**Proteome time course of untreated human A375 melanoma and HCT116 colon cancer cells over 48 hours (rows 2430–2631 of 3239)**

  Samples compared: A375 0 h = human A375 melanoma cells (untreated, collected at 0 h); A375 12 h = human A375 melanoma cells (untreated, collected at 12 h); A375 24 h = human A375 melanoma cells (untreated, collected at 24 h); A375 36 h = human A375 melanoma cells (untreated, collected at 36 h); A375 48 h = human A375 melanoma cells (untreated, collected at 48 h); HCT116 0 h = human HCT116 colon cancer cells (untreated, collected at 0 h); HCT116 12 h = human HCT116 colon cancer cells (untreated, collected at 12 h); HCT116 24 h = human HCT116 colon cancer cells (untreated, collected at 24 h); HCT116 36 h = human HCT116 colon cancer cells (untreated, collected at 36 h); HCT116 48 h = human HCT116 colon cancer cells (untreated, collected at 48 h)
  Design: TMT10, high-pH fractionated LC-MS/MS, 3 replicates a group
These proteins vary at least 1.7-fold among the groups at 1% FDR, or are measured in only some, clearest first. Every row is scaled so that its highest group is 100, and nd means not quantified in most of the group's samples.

gene,accession,protein,A375 0 h,A375 12 h,A375 24 h,A375 36 h,A375 48 h,HCT116 0 h,HCT116 12 h,HCT116 24 h,HCT116 36 h,HCT116 48 h
STXBP3,O00186,Syntaxin-binding protein 3,81,85,95,94,100,57,57,58,59,60
COMTD1,Q86VU5,Catechol O-methyltransferase domain-containing protein 1,51,48,47,54,60,87,97,81,87,100
F2R,P25116,Proteinase-activated receptor 1,66,92,99,100,97,46,46,61,66,83
COASY,Q13057,Bifunctional coenzyme A synthase,86,89,98,100,98,59,57,52,54,55
NFATC1,O95644,"Nuclear factor of activated T-cells, cytoplasmic 1",58,48,53,53,63,76,77,84,94,100
SLC1A1,P43005,Excitatory amino acid transporter 3,69,64,71,63,100,58,45,34,39,49
TBC1D16,Q8TBP0,TBC1 domain family member 16,43,36,52,54,100,47,55,47,64,74
WFS1,O76024,Wolframin,56,55,56,56,61,89,86,90,97,100
MT-ND1,P03886,NADH-ubiquinone oxidoreductase chain 1,54,54,85,92,100,45,57,76,73,93
PELP1,Q8IZL8,"Proline-, glutamic acid- and leucine-rich protein 1",92,100,87,91,88,59,57,56,59,58
ARAF,P10398,Serine/threonine-protein kinase A-Raf,74,85,95,96,100,55,61,64,67,69
MSRB2,Q9Y3D2,"Methionine-R-sulfoxide reductase B2, mitochondrial",47,52,39,59,60,90,69,85,88,100
DNAJA1,P31689,DnaJ homolog subfamily A member 1,95,100,59,60,46,91,61,92,71,72
RPIA,P49247,Ribose-5-phosphate isomerase,61,58,53,49,41,96,100,97,91,83
RAB20,Q9NX57,Ras-related protein Rab-20,100,86,67,56,46,68,67,48,49,49
CXXC5,Q7LFL8,CXXC-type zinc finger protein 5,52,62,71,83,100,40,46,56,61,61
TRPT1,Q86TN4,tRNA 2'-phosphotransferase 1,63,70,80,85,100,44,42,41,48,56
ZNF280D,Q6N043,Zinc finger protein 280D,61,57,57,55,64,94,91,94,99,100
ARHGAP31,Q2M1Z3,Rho GTPase-activating protein 31,80,83,88,99,100,34,21,26,23,30
BCL3,P20749,B-cell lymphoma 3 protein,86,87,89,88,100,43,47,45,50,54
PECR,Q9BY49,Peroxisomal trans-2-enoyl-CoA reductase,48,53,58,64,81,67,67,73,81,100
UBE2F,Q969M7,NEDD8-conjugating enzyme UBE2F,67,67,67,83,100,68,60,48,52,50
MCAT,Q8IVS2,"Malonyl-CoA-acyl carrier protein transacylase, mitochondrial",48,47,47,49,53,97,97,100,98,96
MARF1,Q9Y4F3,Meiosis regulator and mRNA stability factor 1,69,66,78,86,100,64,60,56,60,63
FH,P07954,"Fumarate hydratase, mitochondrial",93,95,100,97,97,56,58,61,61,63
MAF1,Q9H063,Repressor of RNA polymerase III transcription MAF1 homolog,40,52,67,75,100,43,43,52,60,66
IFITM3,Q01628,Interferon-induced transmembrane protein 3,48,60,98,86,100,69,75,94,88,97
TAB2,Q9NYJ8,TGF-beta-activated kinase 1 and MAP3K7-binding protein 2,57,68,77,74,77,68,76,88,93,100
PRKAG2,Q9UGJ0,5'-AMP-activated protein kinase subunit gamma-2,54,54,59,56,58,76,83,100,99,94
STYX,Q8WUJ0,Serine/threonine/tyrosine-interacting protein,55,56,63,61,67,67,74,89,95,100
MMS22L,Q6ZRQ5,Protein MMS22-like,79,69,58,56,56,100,82,77,79,78
CCDC85B,Q15834,Coiled-coil domain-containing protein 85B,95,89,90,88,100,76,60,47,51,52
STAT5A,P42229,Signal transducer and activator of transcription 5A,92,69,45,44,44,100,80,51,47,43
PPT2,Q9UMR5,Lysosomal thioesterase PPT2,100,98,85,89,83,85,75,50,53,51
NTAQ1,Q96HA8,Protein N-terminal glutamine amidohydrolase,63,49,51,51,57,100,80,71,78,82
FAM32A,Q9Y421,Protein FAM32A,100,96,85,68,56,66,69,68,61,56
WDR46,O15213,WD repeat-containing protein 46,73,69,63,60,56,89,100,98,90,85
STARD5,Q9NSY2,StAR-related lipid transfer protein 5,37,34,39,39,43,61,60,50,66,100
PDE4B,Q07343,"3',5'-cyclic-AMP phosphodiesterase 4B",49,48,55,59,69,92,97,100,99,86
TNIK,Q9UKE5,TRAF2 and NCK-interacting protein kinase,46,48,49,58,58,71,72,73,84,100
ZCCHC14,Q8WYQ9,Zinc finger CCHC domain-containing protein 14,50,54,55,47,57,92,100,94,97,91
VAMP4,O75379,Vesicle-associated membrane protein 4,64,72,87,77,100,55,51,57,56,62
EHD2,Q9NZN4,EH domain-containing protein 2,84,76,72,66,57,95,100,84,87,84
PRKAG1,P54619,5'-AMP-activated protein kinase subunit gamma-1,92,92,100,90,88,57,56,63,63,57
ZNF217,O75362,Zinc finger protein 217,100,100,89,85,82,67,67,55,58,58
ZNF639,Q9UID6,Zinc finger protein 639,68,74,66,64,56,87,100,92,99,91
NOL12,Q9UGY1,Nucleolar protein 12,84,93,100,84,78,56,70,66,62,58
CDCA7L,Q96GN5,Cell division cycle-associated 7-like protein,76,73,71,60,52,80,96,99,100,93
COQ8A,Q8NI60,"Atypical kinase COQ8A, mitochondrial",100,81,72,72,87,82,74,55,55,59
USF1,P22415,Upstream stimulatory factor 1,89,94,100,86,84,56,66,82,74,78
DMAC1,Q96GE9,Distal membrane-arm assembly complex protein 1,72,80,100,87,79,44,39,32,33,35
NMT2,O60551,Glycylpeptide N-tetradecanoyltransferase 2,62,60,58,57,70,90,90,100,80,87
NMNAT1,Q9HAN9,Nicotinamide/nicotinic acid mononucleotide adenylyltransferase 1,56,52,55,60,66,91,95,100,100,95
TMEM102,Q8N9M5,Transmembrane protein 102,48,56,55,61,64,85,97,95,99,100
AGPAT2,O15120,1-acyl-sn-glycerol-3-phosphate acyltransferase beta,68,62,46,49,56,100,85,82,86,78
MAPK1IP1L,Q8NDC0,MAPK-interacting and spindle-stabilizing protein-like,85,30,36,30,37,100,36,34,31,40
KHK,P50053,Ketohexokinase,56,64,51,54,51,87,75,80,100,99
STIP1,P31948,Stress-induced-phosphoprotein 1,57,69,68,73,59,72,71,100,71,87
DTWD1,Q8N5C7,tRNA-uridine aminocarboxypropyltransferase 1,74,67,67,57,56,94,100,96,93,85
BAG4,O95429,BAG family molecular chaperone regulator 4,46,51,52,54,57,77,85,98,100,92
RPLP1,P05386,Large ribosomal subunit protein P1,100,93,37,70,62,93,98,51,57,47
PPT1,P50897,Palmitoyl-protein thioesterase 1,61,76,100,99,98,44,52,49,48,47
CNOT8,Q9UFF9,CCR4-NOT transcription complex subunit 8,94,88,90,93,100,58,57,51,53,53
ABTB2,Q8N961,Ankyrin repeat and BTB/POZ domain-containing protein 2,98,89,81,81,90,100,86,54,62,59
CNPY3,Q9BT09,Protein canopy homolog 3,50,52,58,59,63,80,84,95,97,100
TUBD1,Q9UJT1,Tubulin delta chain,48,53,56,55,55,61,72,86,100,86
SCPEP1,Q9HB40,Retinoid-inducible serine carboxypeptidase,64,68,81,88,100,57,61,60,67,73
UQCRC2,P22695,"Cytochrome b-c1 complex subunit 2, mitochondrial",54,60,66,67,73,71,77,81,83,100
CYB5R1,Q9UHQ9,NADH-cytochrome b5 reductase 1,81,85,90,91,100,52,48,44,49,50
DUSP14,O95147,Dual specificity protein phosphatase 14,66,77,100,94,96,52,60,63,64,60
PARP9,Q8IXQ6,Protein mono-ADP-ribosyltransferase PARP9,59,73,70,86,100,52,48,45,52,59
ENO1,P06733,Alpha-enolase,59,85,64,100,63,61,51,66,54,64
NKAP,Q8N5F7,NF-kappa-B-activating protein,63,74,100,95,100,52,58,83,83,76
CHCHD1,Q96BP2,Small ribosomal subunit protein mS37,53,54,52,58,67,82,80,87,93,100
AJUBA,Q96IF1,LIM domain-containing protein ajuba,81,73,64,55,49,100,97,100,88,84
PLPP6,Q8IY26,Polyisoprenoid diphosphate/phosphate phosphohydrolase PLPP6,64,69,56,83,100,35,41,32,32,34
CKS2,P33552,Cyclin-dependent kinases regulatory subunit 2,92,81,72,62,55,100,92,94,94,94
PPFIBP1,Q86W92,Liprin-beta-1,90,87,91,94,100,66,58,59,56,57
SBDS,Q9Y3A5,Ribosome maturation protein SBDS,100,91,86,86,79,80,79,75,67,55
STING1,Q86WV6,Stimulator of interferon genes protein,69,80,87,96,100,56,52,56,56,64
PRICKLE3,O43900,Prickle planar cell polarity protein 3,55,53,54,51,52,100,87,82,80,80
HSPA9,P38646,"Stress-70 protein, mitochondrial",49,52,54,53,50,82,67,100,68,82
CCDC32,Q9BV29,Coiled-coil domain-containing protein 32,75,60,33,56,58,90,85,83,100,91
MCM7,P33993,DNA replication licensing factor MCM7,82,78,69,63,58,92,92,100,94,95
FGF2,P09038,Fibroblast growth factor 2,85,92,97,100,100,62,44,50,42,46
TNK1,Q13470,Non-receptor tyrosine-protein kinase TNK1,48,49,47,45,45,93,92,98,98,100
DIXDC1,Q155Q3,Dixin,77,89,100,98,94,58,55,56,57,56
CRTAP,O75718,Cartilage-associated protein,92,95,100,99,100,56,53,56,57,55
MFSD6,Q6ZSS7,Major facilitator superfamily domain-containing protein 6,47,45,49,52,54,82,85,85,84,100
CTC1,Q2NKJ3,CST complex subunit CTC1,70,63,57,57,59,100,92,93,92,98
PROCR,Q9UNN8,Endothelial protein C receptor,37,50,49,56,56,84,80,71,100,82
LAMB2,P55268,Laminin subunit beta-2,62,75,87,100,89,57,58,59,65,67
ZBTB43,O43298,Zinc finger and BTB domain-containing protein 43,89,94,100,96,94,56,61,59,63,62
ZNF740,Q8NDX6,Zinc finger protein 740,79,84,93,90,100,53,49,62,61,63
TTC1,Q99614,Tetratricopeptide repeat protein 1,82,89,96,100,94,57,63,66,67,65
NUP88,Q99567,Nuclear pore complex protein Nup88,100,99,84,89,91,59,65,62,59,55
EID1,Q9Y6B2,EP300-interacting inhibitor of differentiation 1,99,100,90,79,65,42,61,53,50,57
TIPIN,Q9BVW5,TIMELESS-interacting protein,100,88,82,60,48,87,73,67,70,82
C6orf132,Q5T0Z8,Uncharacterized protein C6orf132,37,36,35,34,36,87,90,100,97,97
RANBP6,O60518,Ran-binding protein 6,100,90,80,78,71,68,61,52,52,48
PSIP1,O75475,PC4 and SFRS1-interacting protein,67,71,64,100,72,52,52,59,62,64
FAM20C,Q8IXL6,Extracellular serine/threonine protein kinase FAM20C,59,73,90,90,100,47,55,53,56,56
RHBDF1,Q96CC6,Inactive rhomboid protein 1,74,75,61,80,100,37,34,32,34,29
IFT70A,Q86WT1,Intraflagellar transport protein 70A,75,81,96,92,100,63,54,52,55,58
EMC4,Q5J8M3,ER membrane protein complex subunit 4,83,92,99,97,100,61,71,61,58,55
ABCB8,Q9NUT2,Mitochondrial potassium channel ATP-binding subunit,93,99,100,89,84,18,18,20,21,42
RPL6,Q02878,Large ribosomal subunit protein eL6,62,90,49,96,41,70,60,100,49,70
MPV17,P39210,Mitochondrial inner membrane protein Mpv17,83,75,69,66,100,78,52,44,47,44
ECD,O95905,Protein ecdysoneless homolog,100,67,48,44,36,72,56,46,46,41
PLPP2,O43688,Phospholipid phosphatase 2,57,58,64,59,58,77,73,81,93,100
ASB1,Q9Y576,Ankyrin repeat and SOCS box protein 1,46,54,63,59,59,79,94,90,100,87
BCS1L,Q9Y276,Mitochondrial chaperone BCS1,76,64,51,53,55,100,85,74,71,64
LRRC20,Q8TCA0,Leucine-rich repeat-containing protein 20,50,45,43,41,49,91,84,88,95,100
ARHGEF4,E7EV07,Rho guanine nucleotide exchange factor 4,55,56,41,46,46,82,80,92,74,100
SEPTIN8,Q92599,Septin-8,100,77,64,70,75,91,79,52,60,63
ADGRG6,Q86SQ4,Adhesion G-protein coupled receptor G6,56,49,51,49,56,91,95,87,91,100
ZBTB8OS,Q8IWT0,Protein archease,82,88,84,98,100,51,56,51,54,57
PGLS,O95336,6-phosphogluconolactonase,95,96,88,100,99,56,55,55,56,55
GART,P22102,Trifunctional purine biosynthetic protein adenosine-3,57,57,54,58,53,86,86,100,78,86
HNRNPD,Q14103,Heterogeneous nuclear ribonucleoprotein D0,66,71,66,95,42,78,74,100,47,84
TUBB3,Q13509,Tubulin beta-3 chain,92,100,100,99,86,46,47,45,47,49
THSD4,Q6ZMP0,Thrombospondin type-1 domain-containing protein 4,49,51,54,63,100,49,53,44,48,58
NRM,Q8IXM6,Nurim,100,93,85,84,90,73,55,51,60,61
SPICE1,Q8N0Z3,Spindle and centriole-associated protein 1,82,85,88,88,100,53,61,53,50,56
CENPQ,Q7L2Z9,Centromere protein Q,100,66,30,31,25,75,39,30,30,26
FITM2,Q8N6M3,Acyl-coenzyme A diphosphatase FITM2,59,74,93,85,100,49,68,47,45,46
COL1A1,P02452,Collagen alpha-1(I) chain,50,70,58,48,53,74,100,66,65,64
SARS1,P49591,"Serine--tRNA ligase, cytoplasmic",57,56,57,55,54,83,87,100,79,75
HOXB7,P09629,Homeobox protein Hox-B7,53,62,63,58,55,88,88,97,100,84
IGFALS,P35858,Insulin-like growth factor-binding protein complex acid labile subunit,51,54,38,33,30,77,100,53,38,31
CALCOCO2,Q13137,Calcium-binding and coiled-coil domain-containing protein 2,100,83,66,60,50,92,84,75,69,54
TMED5,Q9Y3A6,Transmembrane emp24 domain-containing protein 5,37,42,48,54,57,75,77,96,90,100
NHSL3,Q9P206,NHS-like protein 3,63,56,42,45,48,87,73,77,90,100
KLHDC10,Q6PID8,Kelch domain-containing protein 10,82,65,56,52,49,100,93,70,80,71
CENPB,P07199,Major centromere autoantigen B,100,97,86,81,79,64,58,57,57,58
GCLM,P48507,Glutamate--cysteine ligase regulatory subunit,71,79,81,68,56,77,90,100,88,77
RPS6KB2,Q9UBS0,Ribosomal protein S6 kinase beta-2,71,74,83,85,100,58,56,62,63,70
CHLSN,Q9BRJ6,Protein cholesin,93,95,100,96,90,56,61,60,59,54
RPS4X,P62701,"Small ribosomal subunit protein eS4, X isoform",87,100,54,85,52,82,70,82,74,71
HAGH,Q16775,"Hydroxyacylglutathione hydrolase, mitochondrial",65,68,80,84,100,55,55,54,55,61
CAST,P20810,Calpastatin,76,82,76,100,73,52,57,61,63,71
SUV39H1,O43463,Histone-lysine N-methyltransferase SUV39H1,100,92,79,67,55,92,99,97,96,84
TOR1A,O14656,Torsin-1A,88,100,96,94,93,62,62,57,59,59
COL13A1,Q5TAT6,Collagen alpha-1(XIII) chain,57,56,65,58,56,74,79,90,93,100
PPP1R2/PPP1R2B,P41236,Protein phosphatase inhibitor 2,58,63,50,67,72,95,91,97,97,100
GSTZ1,O43708,Maleylacetoacetate isomerase,59,58,66,71,85,87,86,90,94,100
YIF1A,O95070,Protein YIF1A,96,72,83,82,87,100,63,55,53,53
TEAD1,P28347,Transcriptional enhancer factor TEF-1,73,50,23,25,23,100,52,32,38,34
KBTBD8,Q8NFY9,Kelch repeat and BTB domain-containing protein 8,73,70,65,58,50,97,100,80,75,65
MICOS13,Q5XKP0,MICOS complex subunit MIC13,83,84,81,100,63,47,53,57,57,55
CARD10,Q9BWT7,Caspase recruitment domain-containing protein 10,74,72,65,62,52,83,100,82,89,79
NDFIP1,Q9BT67,NEDD4 family-interacting protein 1,54,71,100,81,61,30,30,62,64,61
SYNE1,Q8NF91,Nesprin-1,100,95,67,77,80,73,50,38,40,40
POC1A,Q8NBT0,POC1 centriolar protein homolog A,79,79,73,60,53,84,95,100,100,91
KCNK1,O00180,Potassium channel subfamily K member 1,63,41,34,55,42,100,96,80,93,97
NOP9,Q86U38,Nucleolar protein 9,87,71,40,42,38,100,75,58,61,60
ARG2,P78540,"Arginase-2, mitochondrial",67,86,100,85,58,50,48,52,56,60
CD274,Q9NZQ7,Programmed cell death 1 ligand 1,42,62,81,73,59,51,67,96,84,100
POLR3C,Q9BUI4,DNA-directed RNA polymerase III subunit RPC3,96,100,96,83,76,63,67,66,62,56
CCDC137,Q6PK04,Coiled-coil domain-containing protein 137,83,73,58,54,50,100,87,82,80,71
PLCD3,Q8N3E9,"1-phosphatidylinositol 4,5-bisphosphate phosphodiesterase delta-3",55,57,62,59,55,93,92,100,99,100
HMGN2,P05204,Non-histone chromosomal protein HMG-17,59,86,39,100,38,34,33,51,41,44
SNX8,Q9Y5X2,Sorting nexin-8,100,92,94,95,89,62,65,60,59,56
CANT1,Q8WVQ1,Soluble calcium-activated nucleotidase 1,66,64,61,57,56,97,100,94,88,88
DGKD,Q16760,Diacylglycerol kinase delta,62,53,55,56,63,100,91,70,66,64
WDR54,Q9H977,WD repeat-containing protein 54,100,91,72,64,64,93,77,51,52,57
PTS,Q03393,6-pyruvoyl tetrahydrobiopterin synthase,99,100,99,85,74,67,67,66,61,56
CUTC,Q9NTM9,Copper homeostasis protein cutC homolog,62,57,48,45,42,97,100,84,87,92
ORC3,Q9UBD5,Origin recognition complex subunit 3,58,58,55,54,53,90,93,98,100,100
BCL2L12,Q9HB09,Bcl-2-like protein 12,54,58,54,54,56,84,100,79,80,69
FAM204A,Q9H8W3,Protein FAM204A,73,76,67,59,54,83,100,89,90,80
SESN2,P58004,Sestrin-2,68,64,59,60,58,92,100,93,73,56
RPAIN,Q86UA6,RPA-interacting protein,94,86,99,99,100,66,64,57,58,61
DFFB,O76075,DNA fragmentation factor subunit beta,56,48,53,57,68,90,97,90,100,97
LY6K,Q17RY6,Lymphocyte antigen 6K,100,70,51,46,37,47,28,20,22,21
KCTD5,Q9NXV2,BTB/POZ domain-containing protein KCTD5,100,88,75,61,53,100,96,98,92,81
PRELID1,Q9Y255,"PRELI domain-containing protein 1, mitochondrial",100,90,79,66,57,88,92,95,90,75
B4GALT5,O43286,"Beta-1,4-galactosyltransferase 5",75,68,62,61,49,96,100,77,84,73
ADPRH,P54922,ADP-ribosylhydrolase ARH1,72,79,89,90,100,49,49,50,53,54
YWHAG,P61981,14-3-3 protein gamma,56,76,52,100,46,52,56,80,58,70
CSDE1,O75534,Cold shock domain-containing protein E1,96,100,71,70,57,86,87,86,82,73
TXNRD3,Q86VQ6,Thioredoxin reductase 3,48,51,61,62,74,83,85,87,89,100
BRD2,P25440,Bromodomain-containing protein 2,71,70,66,61,57,91,90,92,98,100
ITPR1,Q14643,"Inositol 1,4,5-trisphosphate-gated calcium channel ITPR1",70,69,71,81,100,55,54,57,60,62
DNMT3B,Q9UBC3,DNA (cytosine-5)-methyltransferase 3B,43,43,38,42,36,77,81,96,100,94
DNAH3,Q8TD57,Dynein axonemal heavy chain 3,25,23,82,43,54,76,72,82,85,100
RPS25,P62851,Small ribosomal subunit protein eS25,74,100,40,74,33,74,54,81,48,57
CDC26,Q8NHZ8,Anaphase-promoting complex subunit CDC26,75,63,100,69,61,61,51,43,39,44
ZNF597,Q96LX8,Zinc finger protein 597,53,59,63,60,68,80,91,100,96,92
MTMR6,Q9Y217,"Phosphatidylinositol-3,5-bisphosphate 3-phosphatase MTMR6",100,82,79,77,80,67,51,49,50,47
SEMA4B,Q9NPR2,Semaphorin-4B,52,53,47,47,49,87,100,80,84,93
HIBADH,P31937,"3-hydroxyisobutyrate dehydrogenase, mitochondrial",66,59,66,73,100,62,52,51,53,59
FIGNL1,Q6PIW4,Fidgetin-like protein 1,100,90,78,67,57,81,75,63,65,61
PTCD3,Q96EY7,Small ribosomal subunit protein mS39,77,64,52,51,59,100,87,73,77,78
CKAP2,Q8WWK9,Cytoskeleton-associated protein 2,100,81,71,65,57,88,78,83,82,70
CBX1,P83916,Chromobox protein homolog 1,61,62,64,61,57,79,83,97,99,100
SOX13,Q9UN79,Transcription factor SOX-13,72,72,100,75,83,46,49,49,62,63
MEST,Q5EB52,Mesoderm-specific transcript homolog protein,74,59,47,49,56,100,77,73,76,72
USP53,Q70EK8,Ubiquitin carboxyl-terminal hydrolase 53,79,85,90,96,100,51,71,63,47,64
MIS18BP1,Q6P0N0,Mis18-binding protein 1,96,77,63,56,56,100,96,87,84,77
SHISA4,Q96DD7,Protein shisa-4,49,65,82,93,100,37,50,35,39,51
ISG20L2,Q9H9L3,Interferon-stimulated 20 kDa exonuclease-like 2,100,94,89,82,73,47,53,49,48,44